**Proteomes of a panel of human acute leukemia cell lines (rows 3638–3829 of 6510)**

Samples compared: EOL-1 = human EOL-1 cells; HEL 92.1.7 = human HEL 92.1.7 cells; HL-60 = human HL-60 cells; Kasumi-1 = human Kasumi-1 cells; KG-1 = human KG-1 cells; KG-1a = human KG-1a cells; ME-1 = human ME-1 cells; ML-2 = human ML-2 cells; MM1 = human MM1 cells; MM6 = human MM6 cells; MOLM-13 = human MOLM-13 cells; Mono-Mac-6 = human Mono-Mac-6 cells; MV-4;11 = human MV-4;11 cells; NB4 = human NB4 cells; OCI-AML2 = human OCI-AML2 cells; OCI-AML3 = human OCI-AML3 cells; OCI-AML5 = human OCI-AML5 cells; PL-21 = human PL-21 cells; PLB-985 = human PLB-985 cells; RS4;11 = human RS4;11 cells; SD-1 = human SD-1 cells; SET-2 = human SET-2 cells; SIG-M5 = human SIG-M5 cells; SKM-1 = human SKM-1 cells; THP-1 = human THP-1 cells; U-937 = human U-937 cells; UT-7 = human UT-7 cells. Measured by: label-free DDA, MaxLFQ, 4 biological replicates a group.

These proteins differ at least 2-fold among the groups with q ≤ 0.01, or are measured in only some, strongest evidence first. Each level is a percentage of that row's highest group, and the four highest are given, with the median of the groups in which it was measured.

Gene,Name,Levels
PPA1,Inorganic pyrophosphatase,"KG-1 (100), Kasumi-1 (95), RS4;11 (78), KG-1a (76), median of 27 (56)"
CZIB,CXXC motif containing zinc binding protein,"SET-2 (100), HEL 92.1.7 (88), OCI-AML3 (87), UT-7 (87), median of 27 (54)"
CDKN2AIP,CDKN2A-interacting protein,"EOL-1 (100), OCI-AML2 (98), OCI-AML5 (97), PL-21 (86), median of 27 (56)"
USP7,Ubiquitin carboxyl-terminal hydrolase 7,"UT-7 (100), SET-2 (83), SD-1 (78), MV-4;11 (75), median of 27 (61)"
RABL6,Rab-like protein 6,"Mono-Mac-6 (100), MM6 (92), ML-2 (88), SET-2 (84), median of 27 (65)"
LARS1,"Leucine--tRNA ligase, cytoplasmic","HL-60 (100), MV-4;11 (98), PLB-985 (97), RS4;11 (89), median of 27 (65)"
PRRC2C,Protein PRRC2C,"UT-7 (100), MM6 (98), OCI-AML3 (97), Mono-Mac-6 (96), median of 27 (78)"
NOB1,RNA-binding protein NOB1,"KG-1 (100), SD-1 (91), PLB-985 (91), SKM-1 (86), median of 27 (56)"
CTSL,Procathepsin L,"SET-2 (100), Mono-Mac-6 (65), THP-1 (59), OCI-AML2 (54), median of 12 (39)"
FAIM,Fas apoptotic inhibitory molecule 1,"RS4;11 (100), EOL-1 (25), NB4 (21), OCI-AML2 (10), median of 7 (10)"
RAPGEF6,Rap guanine nucleotide exchange factor 6,"OCI-AML5 (100), MOLM-13 (98), OCI-AML2 (93), RS4;11 (92), median of 26 (69)"
ANAPC5,Anaphase-promoting complex subunit 5,"NB4 (100), ML-2 (86), U-937 (76), SIG-M5 (74), median of 27 (62)"
PDK3,"[Pyruvate dehydrogenase (acetyl-transferring)] kinase isozyme 3, mitochondrial","ME-1 (100), U-937 (83), PL-21 (79), HL-60 (78), median of 25 (43)"
MRPS23,Small ribosomal subunit protein mS23,"HL-60 (100), SD-1 (72), ME-1 (64), SIG-M5 (61), median of 27 (46)"
PPAN,Suppressor of SWI4 1 homolog,"KG-1 (100), NB4 (97), OCI-AML5 (75), HEL 92.1.7 (72), median of 27 (57)"
ICAM2,Intercellular adhesion molecule 2,"UT-7 (100), RS4;11 (94), SET-2 (68), HEL 92.1.7 (54), median of 16 (23)"
RIF1,Telomere-associated protein RIF1,"HEL 92.1.7 (100), THP-1 (86), SET-2 (86), NB4 (82), median of 27 (52)"
KTN1,Kinectin,"KG-1a (100), SET-2 (75), SD-1 (67), Kasumi-1 (67), median of 27 (54)"
EIF5A/EIF5AL1,Eukaryotic translation initiation factor 5A-1,"SD-1 (100), HEL 92.1.7 (83), OCI-AML2 (81), OCI-AML5 (77), median of 27 (59)"
ACP3,Prostatic acid phosphatase,"ME-1 (100), SIG-M5 (86), MOLM-13 (81), MV-4;11 (70), median of 18 (47)"
PAFAH1B1,Platelet-activating factor acetylhydrolase IB subunit beta,"MV-4;11 (100), SET-2 (92), UT-7 (87), RS4;11 (84), median of 27 (62)"
CWC27,Spliceosome-associated protein CWC27 homolog,"PL-21 (100), THP-1 (100), OCI-AML2 (97), OCI-AML3 (88), median of 27 (61)"
CLASP1,CLIP-associating protein 1,"RS4;11 (100), SET-2 (97), HEL 92.1.7 (93), U-937 (78), median of 27 (63)"
RABEPK,Rab9 effector protein with kelch motifs,"Kasumi-1 (100), HL-60 (98), UT-7 (95), KG-1 (90), median of 26 (63)"
SMC1A,Structural maintenance of chromosomes protein 1A,"Kasumi-1 (100), RS4;11 (99), ME-1 (92), NB4 (90), median of 27 (80)"
LEMD3,Inner nuclear membrane protein Man1,"ML-2 (100), HL-60 (96), THP-1 (95), NB4 (75), median of 27 (62)"
SND1,Staphylococcal nuclease domain-containing protein 1,"PL-21 (100), MM1 (88), SD-1 (87), Mono-Mac-6 (86), median of 27 (69)"
C11orf98,Uncharacterized protein C11orf98,"SD-1 (100), KG-1a (77), PLB-985 (77), Kasumi-1 (68), median of 17 (44)"
GTF3C4,General transcription factor 3C polypeptide 4,"ML-2 (100), HL-60 (99), NB4 (76), U-937 (75), median of 27 (61)"
NCBP1,Nuclear cap-binding protein subunit 1,"HL-60 (100), MM6 (96), RS4;11 (83), MV-4;11 (75), median of 27 (67)"
PTGR2,Prostaglandin reductase 2,"ME-1 (100), RS4;11 (66), Kasumi-1 (60), MM1 (58), median of 25 (33)"
ST6GAL1,"Beta-galactoside alpha-2,6-sialyltransferase 1","SD-1 (100), HL-60 (25), U-937 (10), Kasumi-1 (8), median of 5 (10)"
ROBO2,Roundabout homolog 2,"SET-2 (100), UT-7 (22), SD-1 (18), HEL 92.1.7 (16), median of 10 (15)"
PDZD8,PDZ domain-containing protein 8,"SET-2 (100), HEL 92.1.7 (96), HL-60 (93), UT-7 (50), median of 17 (21)"
TRIM33,E3 ubiquitin-protein ligase TRIM33,"UT-7 (100), RS4;11 (75), THP-1 (70), SET-2 (60), median of 27 (44)"
NUDCD2,NudC domain-containing protein 2,"PLB-985 (100), Kasumi-1 (93), UT-7 (85), NB4 (85), median of 27 (59)"
TFCP2,Alpha-globin transcription factor CP2,"ML-2 (100), MV-4;11 (85), ME-1 (82), MM1 (81), median of 27 (56)"
TUBA8,Tubulin alpha-8 chain,"RS4;11 (100), SKM-1 (67), MM1 (58), SET-2 (50), median of 24 (19)"
VAV3,Guanine nucleotide exchange factor VAV3,"UT-7 (100), ME-1 (86), Kasumi-1 (82), SKM-1 (72), median of 24 (46)"
NFRKB,Nuclear factor related to kappa-B-binding protein,"KG-1a (100), HEL 92.1.7 (41), THP-1 (38), MM6 (38), median of 27 (33)"
RYBP,RING1 and YY1-binding protein,"SET-2 (100), UT-7 (93), HEL 92.1.7 (87), U-937 (86), median of 26 (43)"
GOLGA2,Golgin subfamily A member 2,"Mono-Mac-6 (100), MM6 (88), THP-1 (86), MOLM-13 (73), median of 27 (55)"
GUF1,"Translation factor GUF1, mitochondrial","HL-60 (100), U-937 (65), MM6 (60), SKM-1 (57), median of 26 (42)"
SENP3,Sentrin-specific protease 3,"RS4;11 (100), SIG-M5 (86), SET-2 (85), MV-4;11 (83), median of 27 (60)"
MFAP1,Microfibrillar-associated protein 1,"UT-7 (100), KG-1a (99), HEL 92.1.7 (99), OCI-AML2 (87), median of 27 (71)"
OPA3,Optic atrophy 3 protein,"KG-1a (100), SET-2 (96), HL-60 (94), MM1 (73), median of 27 (47)"
GORASP2,Golgi reassembly-stacking protein 2,"ME-1 (100), SET-2 (78), SD-1 (78), HEL 92.1.7 (73), median of 27 (57)"
NANP,N-acylneuraminate-9-phosphatase,"U-937 (100), KG-1a (52), KG-1 (43), SET-2 (43), median of 19 (22)"
ALDH1L2,Mitochondrial 10-formyltetrahydrofolate dehydrogenase,"MOLM-13 (100), Kasumi-1 (51), MV-4;11 (29), OCI-AML5 (29), median of 15 (17)"
GNA13,Guanine nucleotide-binding protein subunit alpha-13,"ME-1 (100), OCI-AML3 (85), Mono-Mac-6 (85), MM6 (84), median of 27 (64)"
PDCD11,Protein RRP5 homolog,"HL-60 (100), Kasumi-1 (85), U-937 (81), PLB-985 (80), median of 27 (55)"
RRM1,Ribonucleoside-diphosphate reductase large subunit,"KG-1 (100), EOL-1 (97), PLB-985 (95), SKM-1 (95), median of 27 (77)"
TNFAIP3,Tumor necrosis factor alpha-induced protein 3,"MOLM-13 (100), SIG-M5 (17), SD-1 (16), PLB-985 (12), median of 13 (9)"
GALC,Galactocerebrosidase,"SET-2 (100), MM1 (61), OCI-AML2 (40), MV-4;11 (34), median of 14 (28)"
EXOC5,Exocyst complex component 5,"Kasumi-1 (100), HL-60 (100), KG-1 (91), Mono-Mac-6 (87), median of 27 (69)"
LRCH3,DISP complex protein LRCH3,"THP-1 (100), RS4;11 (98), SET-2 (97), OCI-AML2 (92), median of 27 (73)"
MCM7,DNA replication licensing factor MCM7,"KG-1 (100), U-937 (81), THP-1 (80), MM1 (76), median of 27 (60)"
BAG5,BAG family molecular chaperone regulator 5,"SET-2 (100), KG-1a (86), KG-1 (76), U-937 (76), median of 27 (58)"
YWHAZ,14-3-3 protein zeta/delta,"OCI-AML2 (100), MOLM-13 (99), KG-1a (91), RS4;11 (91), median of 27 (69)"
HAX1,HCLS1-associated protein X-1,"PLB-985 (100), HL-60 (93), UT-7 (84), HEL 92.1.7 (84), median of 27 (66)"
RABGGTA,Geranylgeranyl transferase type-2 subunit alpha,"SD-1 (100), OCI-AML2 (98), OCI-AML5 (87), Mono-Mac-6 (87), median of 27 (67)"
GPAT4,Glycerol-3-phosphate acyltransferase 4,"KG-1 (100), HL-60 (79), MOLM-13 (72), SKM-1 (51), median of 27 (41)"
NOP2,28S rRNA (cytosine(4447)-C(5))-methyltransferase,"HEL 92.1.7 (100), SIG-M5 (91), UT-7 (90), SD-1 (88), median of 27 (67)"
RABL3,Rab-like protein 3,"SET-2 (100), MM1 (87), PL-21 (82), SKM-1 (82), median of 27 (53)"
IL3RA,Interleukin-3 receptor subunit alpha,"MV-4;11 (100), MOLM-13 (74), KG-1 (25), EOL-1 (20), median of 6 (20)"
SMARCAD1,SWI/SNF-related matrix-associated actin-dependent regulator of chromatin subfamily A containing DEAD/H box 1,"THP-1 (100), RS4;11 (96), HL-60 (95), EOL-1 (91), median of 27 (66)"
PSMC1,26S proteasome regulatory subunit 4,"HEL 92.1.7 (100), MM6 (95), SIG-M5 (91), Mono-Mac-6 (88), median of 27 (73)"
GIGYF2,GRB10-interacting GYF protein 2,"Mono-Mac-6 (100), KG-1a (99), MM6 (99), SET-2 (96), median of 27 (79)"
ZNF593,Zinc finger protein 593,"PLB-985 (100), RS4;11 (97), UT-7 (89), KG-1 (87), median of 20 (52)"
NELFB,Negative elongation factor B,"NB4 (100), ML-2 (99), Kasumi-1 (88), HL-60 (81), median of 27 (61)"
TXN,Thioredoxin,"MM1 (100), Kasumi-1 (99), ML-2 (90), OCI-AML2 (89), median of 27 (65)"
PXMP2,Peroxisomal membrane protein 2,"HL-60 (100), MM1 (99), THP-1 (97), ML-2 (91), median of 26 (45)"
PARP1,Poly [ADP-ribose] polymerase 1,"RS4;11 (100), KG-1 (98), OCI-AML2 (82), THP-1 (76), median of 27 (54)"
TNPO1,Transportin-1,"Mono-Mac-6 (100), MM6 (94), THP-1 (64), RS4;11 (62), median of 27 (47)"
RELA,RELA protein,"KG-1a (100), ME-1 (78), SD-1 (69), ML-2 (68), median of 27 (57)"
OGDH,2-oxoglutarate dehydrogenase complex component E1,"THP-1 (100), ML-2 (98), MM6 (95), Mono-Mac-6 (90), median of 27 (65)"
ZCCHC8,Zinc finger CCHC domain-containing protein 8,"NB4 (100), ML-2 (91), RS4;11 (85), Kasumi-1 (82), median of 27 (68)"
LBR,Delta(14)-sterol reductase LBR,"SKM-1 (100), OCI-AML2 (95), SIG-M5 (89), ME-1 (82), median of 27 (53)"
DVL3,Segment polarity protein dishevelled homolog DVL-3,"ME-1 (100), UT-7 (92), MM6 (83), MM1 (66), median of 22 (36)"
BTF3L4,Transcription factor BTF3 homolog 4,"SET-2 (100), UT-7 (90), Kasumi-1 (88), THP-1 (84), median of 27 (65)"
SLC12A2,Solute carrier family 12 member 2,"SKM-1 (100), ME-1 (91), SD-1 (88), RS4;11 (87), median of 23 (49)"
NAT1,Arylamine N-acetyltransferase 1,"OCI-AML3 (100), MOLM-13 (83), MV-4;11 (58), SKM-1 (55), median of 22 (31)"
AFG2A,ATPase family gene 2 protein homolog A,"SET-2 (100), EOL-1 (91), OCI-AML2 (87), OCI-AML5 (79), median of 27 (59)"
RSRC2,Arginine/serine-rich coiled-coil protein 2,"SET-2 (100), HEL 92.1.7 (71), NB4 (64), KG-1a (58), median of 27 (47)"
DNPEP,Aspartyl aminopeptidase,"RS4;11 (100), KG-1a (79), KG-1 (77), HEL 92.1.7 (75), median of 27 (62)"
MSH3,DNA mismatch repair protein Msh3,"KG-1a (100), OCI-AML3 (92), RS4;11 (91), SIG-M5 (84), median of 27 (60)"
SZRD1,SUZ RNA-binding domain-containing,"SD-1 (100), KG-1a (72), U-937 (70), SET-2 (68), median of 27 (47)"
PPP4C,Serine/threonine-protein phosphatase 4 catalytic subunit,"KG-1a (100), U-937 (91), Mono-Mac-6 (78), NB4 (76), median of 27 (67)"
PIK3C3,Phosphatidylinositol 3-kinase catalytic subunit type 3,"SET-2 (100), HEL 92.1.7 (99), RS4;11 (93), MM1 (92), median of 27 (75)"
EIF2B1,Translation initiation factor eIF2B subunit alpha,"NB4 (100), UT-7 (89), SET-2 (69), SIG-M5 (69), median of 27 (60)"
UBXN7,UBX domain-containing protein 7,"OCI-AML2 (100), MM1 (98), HEL 92.1.7 (84), SET-2 (82), median of 27 (56)"
CCT3,T-complex protein 1 subunit gamma,"U-937 (100), HEL 92.1.7 (99), EOL-1 (98), PLB-985 (95), median of 27 (83)"
FUNDC2,FUN14 domain-containing protein 2,"SD-1 (100), MM6 (75), MM1 (73), Mono-Mac-6 (68), median of 20 (29)"
SLC35F6,Solute carrier family 35 member F6,"KG-1 (100), SET-2 (83), HL-60 (80), U-937 (74), median of 27 (42)"
SRXN1,Sulfiredoxin-1,"KG-1a (100), KG-1 (82), HEL 92.1.7 (80), U-937 (80), median of 23 (31)"
BOP1,Ribosome biogenesis protein BOP1,"KG-1 (100), HL-60 (77), PLB-985 (73), SIG-M5 (69), median of 27 (58)"
EEF2,Elongation factor 2,"SD-1 (100), OCI-AML5 (97), KG-1a (89), U-937 (88), median of 27 (59)"
DFFA,DNA fragmentation factor subunit alpha,"PLB-985 (100), ML-2 (92), ME-1 (83), MM6 (83), median of 27 (54)"
MYB,Transcriptional activator Myb,"UT-7 (100), OCI-AML5 (76), ML-2 (73), MM1 (71), median of 25 (50)"
MDH2,"Malate dehydrogenase, mitochondrial","HL-60 (100), NB4 (81), ME-1 (65), KG-1 (65), median of 27 (55)"
SAFB2,Scaffold attachment factor B2,"UT-7 (100), OCI-AML5 (85), HEL 92.1.7 (82), OCI-AML2 (81), median of 27 (67)"
HSP90AA1,Heat shock protein HSP 90-alpha,"RS4;11 (100), KG-1a (62), EOL-1 (60), NB4 (59), median of 27 (51)"
QPCTL,Glutaminyl-peptide cyclotransferase-like protein,"HL-60 (100), Kasumi-1 (100), MV-4;11 (98), Mono-Mac-6 (85), median of 22 (49)"
BRAT1,Integrator complex assembly factor BRAT1,"U-937 (100), NB4 (85), HL-60 (77), OCI-AML5 (74), median of 27 (59)"
REL,Proto-oncogene c-Rel,"U-937 (100), PL-21 (78), HL-60 (77), Kasumi-1 (77), median of 25 (54)"
SLC12A9,Solute carrier family 12 member 9,"SKM-1 (100), ML-2 (93), OCI-AML3 (77), MV-4;11 (75), median of 23 (52)"
TAF4,Transcription initiation factor TFIID subunit 4,"NB4 (100), PL-21 (98), RS4;11 (96), THP-1 (92), median of 27 (68)"
EIF4B,Eukaryotic translation initiation factor 4B,"HEL 92.1.7 (100), SET-2 (93), UT-7 (81), NB4 (78), median of 27 (57)"
DENND1A,DENN domain-containing protein 1A,"OCI-AML3 (100), ML-2 (42), SIG-M5 (41), MM6 (37), median of 17 (29)"
LIMS1,LIM and senescent cell antigen-like-containing domain protein 1,"HEL 92.1.7 (100), U-937 (97), Mono-Mac-6 (76), ME-1 (75), median of 27 (55)"
FADD,FAS-associated death domain protein,"KG-1a (100), NB4 (80), ML-2 (76), HL-60 (71), median of 27 (46)"
CHMP2A,Charged multivesicular body protein 2a,"EOL-1 (100), PL-21 (100), Mono-Mac-6 (99), MV-4;11 (97), median of 27 (62)"
KLC1,Kinesin light chain 1,"SET-2 (100), OCI-AML3 (82), Mono-Mac-6 (80), UT-7 (75), median of 27 (60)"
PSMA4,Proteasome subunit alpha type-4,"U-937 (100), SD-1 (98), Mono-Mac-6 (88), MM1 (86), median of 27 (73)"
ORC1,Origin recognition complex subunit 1,"KG-1 (100), HEL 92.1.7 (66), HL-60 (66), U-937 (66), median of 26 (44)"
RNPS1,RNA-binding protein with serine-rich domain 1,"SET-2 (100), UT-7 (80), NB4 (74), HEL 92.1.7 (72), median of 27 (56)"
RPL12,Large ribosomal subunit protein uL11,"OCI-AML5 (100), OCI-AML2 (94), SD-1 (89), MOLM-13 (87), median of 27 (67)"
NUP35,Nucleoporin NUP35,"HL-60 (100), RS4;11 (84), NB4 (77), ML-2 (76), median of 27 (59)"
FDX2,"Ferredoxin-2, mitochondrial","NB4 (100), UT-7 (47), SET-2 (45), SD-1 (32), median of 11 (27)"
H1-4,Histone H1.4,"MV-4;11 (100), SKM-1 (97), PL-21 (83), SIG-M5 (73), median of 22 (26)"
HDAC2,Histone deacetylase 2,"SET-2 (100), UT-7 (94), THP-1 (91), NB4 (88), median of 27 (66)"
HNRNPA0,Heterogeneous nuclear ribonucleoprotein A0,"RS4;11 (100), Kasumi-1 (94), SD-1 (86), OCI-AML3 (81), median of 27 (65)"
COPS3,COP9 signalosome complex subunit 3,"SET-2 (100), NB4 (76), UT-7 (70), SKM-1 (69), median of 27 (56)"
XPO6,Exportin-6,"SKM-1 (100), KG-1 (93), U-937 (89), OCI-AML3 (77), median of 27 (60)"
SCAF8,SR-related and CTD-associated factor 8,"UT-7 (100), THP-1 (98), MM6 (84), KG-1a (78), median of 27 (61)"
F5GX68,,"UT-7 (100), NB4 (99), OCI-AML2 (79), KG-1a (77), median of 24 (42)"
POU2F1,"POU domain, class 2, transcription factor 1","SD-1 (100), THP-1 (94), RS4;11 (86), PLB-985 (75), median of 27 (60)"
MYO5A,Unconventional myosin-Va,"SD-1 (100), SKM-1 (78), HEL 92.1.7 (51), PLB-985 (50), median of 25 (37)"
CLPB,Mitochondrial disaggregase,"ME-1 (100), OCI-AML2 (88), PL-21 (80), MM6 (71), median of 27 (55)"
ASCC2,Activating signal cointegrator 1 complex subunit 2,"SET-2 (100), PL-21 (97), EOL-1 (88), SD-1 (83), median of 27 (71)"
NBN,Nibrin,"ME-1 (100), MM1 (94), MOLM-13 (89), MV-4;11 (89), median of 27 (56)"
RPL36AL,Ribosomal protein eL42-like,"SD-1 (100), EOL-1 (80), SET-2 (79), HEL 92.1.7 (76), median of 27 (58)"
BMI1,Polycomb complex protein BMI-1,"KG-1a (100), SD-1 (99), Kasumi-1 (95), OCI-AML5 (90), median of 27 (63)"
ZFR,Zinc finger RNA-binding protein,"NB4 (100), OCI-AML3 (99), KG-1a (91), SET-2 (83), median of 27 (68)"
RPL13A,Large ribosomal subunit protein uL13,"SD-1 (100), U-937 (64), MOLM-13 (62), OCI-AML5 (59), median of 27 (48)"
MARK3,MAP/microtubule affinity-regulating kinase 3,"SET-2 (100), KG-1a (78), UT-7 (72), KG-1 (69), median of 27 (52)"
RBX1,E3 ubiquitin-protein ligase RBX1,"KG-1a (100), SD-1 (85), OCI-AML5 (84), PLB-985 (84), median of 19 (55)"
ACTR1A,Alpha-centractin,"EOL-1 (100), Kasumi-1 (99), UT-7 (82), U-937 (80), median of 27 (69)"
FAM98B,Protein FAM98B,"KG-1 (100), SET-2 (91), RS4;11 (76), ME-1 (73), median of 27 (56)"
SARS1,"Serine--tRNA ligase, cytoplasmic","UT-7 (100), SET-2 (90), SD-1 (85), MV-4;11 (75), median of 27 (50)"
DNTTIP1,Deoxynucleotidyltransferase terminal-interacting protein 1,"ME-1 (100), Kasumi-1 (100), NB4 (84), OCI-AML2 (78), median of 27 (51)"
MED12,Mediator of RNA polymerase II transcription subunit 12,"OCI-AML3 (100), NB4 (97), OCI-AML5 (94), ML-2 (94), median of 27 (83)"
PPIA,Peptidyl-prolyl cis-trans isomerase A,"NB4 (100), Mono-Mac-6 (81), THP-1 (80), U-937 (79), median of 27 (59)"
SLC4A1AP,Kanadaptin,"SIG-M5 (100), NB4 (98), PL-21 (93), SET-2 (91), median of 27 (73)"
BUD31,Protein BUD31 homolog,"RS4;11 (100), NB4 (89), UT-7 (69), U-937 (59), median of 27 (48)"
TRAF2,TNF receptor-associated factor 2,"ML-2 (100), UT-7 (99), Kasumi-1 (87), HL-60 (78), median of 27 (58)"
RUSF1,RUS family member 1,"HL-60 (100), SET-2 (65), U-937 (56), ME-1 (51), median of 25 (30)"
NRBP1,Nuclear receptor-binding protein,"NB4 (100), ME-1 (95), RS4;11 (77), OCI-AML3 (73), median of 27 (56)"
NFKBIE,NF-kappa-B inhibitor epsilon,"KG-1 (100), SKM-1 (97), Kasumi-1 (86), MOLM-13 (74), median of 26 (52)"
ZC3H18,Zinc finger CCCH domain-containing protein 18,"RS4;11 (100), NB4 (99), PL-21 (94), ML-2 (92), median of 27 (74)"
PRPS1,Ribose-phosphate pyrophosphokinase 1,"HL-60 (100), ML-2 (81), SIG-M5 (78), U-937 (74), median of 27 (58)"
CMSS1,Protein CMSS1,"ME-1 (100), HEL 92.1.7 (83), PLB-985 (75), Kasumi-1 (73), median of 27 (42)"
PSMB6,Proteasome subunit beta type-6,"U-937 (100), HEL 92.1.7 (100), SD-1 (91), OCI-AML5 (87), median of 27 (70)"
TTC38,Tetratricopeptide repeat protein 38,"OCI-AML3 (100), SIG-M5 (76), MV-4;11 (76), UT-7 (67), median of 21 (38)"
TIMP1,Metalloproteinase inhibitor 1,"NB4 (100), UT-7 (86), U-937 (81), KG-1 (53), median of 19 (32)"
DAP3,Small ribosomal subunit protein mS29,"HL-60 (100), SIG-M5 (76), KG-1a (72), PLB-985 (66), median of 27 (55)"
CELF2,CUGBP Elav-like family member 2,"ME-1 (100), MV-4;11 (94), KG-1a (84), HEL 92.1.7 (82), median of 27 (64)"
MTHFR,Methylenetetrahydrofolate reductase (NADPH),"UT-7 (100), HEL 92.1.7 (87), SET-2 (81), HL-60 (54), median of 24 (35)"
BCKDK,Branched-chain alpha-ketoacid dehydrogenase kinase,"OCI-AML2 (100), HL-60 (91), SET-2 (84), MV-4;11 (76), median of 26 (49)"
KDM2A,Lysine-specific demethylase 2A,"NB4 (100), OCI-AML3 (75), ME-1 (74), SD-1 (72), median of 27 (53)"
NUBP1,Cytosolic Fe-S cluster assembly factor NUBP1,"OCI-AML2 (100), MV-4;11 (94), OCI-AML5 (78), SD-1 (74), median of 27 (61)"
NUP85,Nuclear pore complex protein Nup85,"HL-60 (100), MM6 (64), Mono-Mac-6 (63), THP-1 (61), median of 27 (48)"
VMP1,Vacuole membrane protein 1,"HL-60 (100), KG-1a (78), SKM-1 (70), MM6 (66), median of 25 (50)"
IGLL1,Immunoglobulin lambda-like polypeptide 1,"RS4;11 (100), ME-1 (32), HL-60 (24), KG-1a (15), median of 5 (24)"
ACTR3,Actin-related protein 3,"MM1 (100), Mono-Mac-6 (95), THP-1 (89), SD-1 (82), median of 27 (67)"
HIRIP3,HIRA-interacting protein 3,"RS4;11 (100), PL-21 (98), PLB-985 (96), KG-1a (90), median of 27 (70)"
DIMT1,Dimethyladenosine transferase,"Kasumi-1 (100), ME-1 (79), RS4;11 (79), SIG-M5 (77), median of 27 (59)"
HSPA9,"Stress-70 protein, mitochondrial","PLB-985 (100), HL-60 (91), SIG-M5 (89), OCI-AML2 (84), median of 27 (67)"
WDR4,tRNA (guanine-N(7)-)-methyltransferase non-catalytic subunit WDR4,"U-937 (100), HEL 92.1.7 (74), OCI-AML5 (69), UT-7 (68), median of 26 (46)"
AP2B1,AP-2 complex subunit beta,"SET-2 (100), KG-1a (95), MV-4;11 (89), UT-7 (81), median of 27 (63)"
PPP2R5D,Serine/threonine-protein phosphatase 2A 56 kDa regulatory subunit delta isoform,"RS4;11 (100), EOL-1 (93), MM6 (92), UT-7 (84), median of 27 (56)"
NUP93,Nuclear pore complex protein Nup93,"HL-60 (100), NB4 (75), KG-1 (69), SET-2 (66), median of 27 (58)"
EIF4A3,Eukaryotic initiation factor 4A-III,"Kasumi-1 (100), THP-1 (86), HL-60 (84), KG-1 (77), median of 27 (56)"
MOB4,MOB-like protein phocein,"HL-60 (100), NB4 (87), SKM-1 (69), RS4;11 (68), median of 27 (52)"
GATB,"Glutamyl-tRNA(Gln) amidotransferase subunit B, mitochondrial","HL-60 (100), MM1 (90), PLB-985 (87), ME-1 (87), median of 27 (68)"
TRIM25,E3 ubiquitin/ISG15 ligase TRIM25,"EOL-1 (100), THP-1 (98), MOLM-13 (98), OCI-AML5 (97), median of 27 (75)"
PAK2,Serine/threonine-protein kinase PAK 2,"OCI-AML2 (100), MV-4;11 (77), SIG-M5 (74), MM6 (71), median of 27 (59)"
ADNP,Activity-dependent neuroprotector homeobox protein,"RS4;11 (100), THP-1 (75), Kasumi-1 (74), ME-1 (73), median of 27 (62)"
UBE2M,NEDD8-conjugating enzyme Ubc12,"HEL 92.1.7 (100), MM6 (97), UT-7 (93), MV-4;11 (93), median of 27 (75)"
PDCD6IP,Programmed cell death 6-interacting protein,"PL-21 (100), Mono-Mac-6 (95), U-937 (93), ME-1 (92), median of 27 (72)"
FBL,rRNA 2'-O-methyltransferase fibrillarin,"HL-60 (100), SD-1 (88), Kasumi-1 (83), PLB-985 (82), median of 27 (62)"
THADA,tRNA (32-2'-O)-methyltransferase regulator THADA,"HL-60 (100), U-937 (80), SIG-M5 (69), OCI-AML5 (68), median of 27 (49)"
NME2,Nucleoside diphosphate kinase B,"Mono-Mac-6 (100), MM6 (99), Kasumi-1 (92), SET-2 (87), median of 27 (67)"
DPY19L1,Protein C-mannosyl-transferase DPY19L1,"NB4 (100), HL-60 (99), SD-1 (71), ML-2 (69), median of 17 (46)"
ZPR1,Zinc finger protein ZPR1,"HEL 92.1.7 (100), ME-1 (97), UT-7 (80), KG-1a (79), median of 27 (61)"
POLR3B,DNA-directed RNA polymerase III subunit RPC2,"UT-7 (100), SET-2 (82), KG-1a (73), RS4;11 (72), median of 27 (57)"
GIT2,ARF GTPase-activating protein GIT2,"ML-2 (100), MOLM-13 (90), ME-1 (90), NB4 (77), median of 27 (52)"
LAMTOR1,Ragulator complex protein LAMTOR1,"HEL 92.1.7 (100), SET-2 (93), Mono-Mac-6 (90), SKM-1 (82), median of 27 (65)"
NDC80,Kinetochore protein NDC80 homolog,"HEL 92.1.7 (100), UT-7 (97), SKM-1 (82), THP-1 (78), median of 27 (60)"
KNOP1,Lysine-rich nucleolar protein 1,"PLB-985 (100), SD-1 (87), RS4;11 (84), KG-1 (83), median of 27 (60)"
WDR43,WD repeat-containing protein 43,"U-937 (100), SIG-M5 (81), PLB-985 (77), KG-1 (67), median of 27 (57)"
CEBPZ,CCAAT/enhancer-binding protein zeta,"PLB-985 (100), HL-60 (100), ME-1 (96), HEL 92.1.7 (93), median of 27 (69)"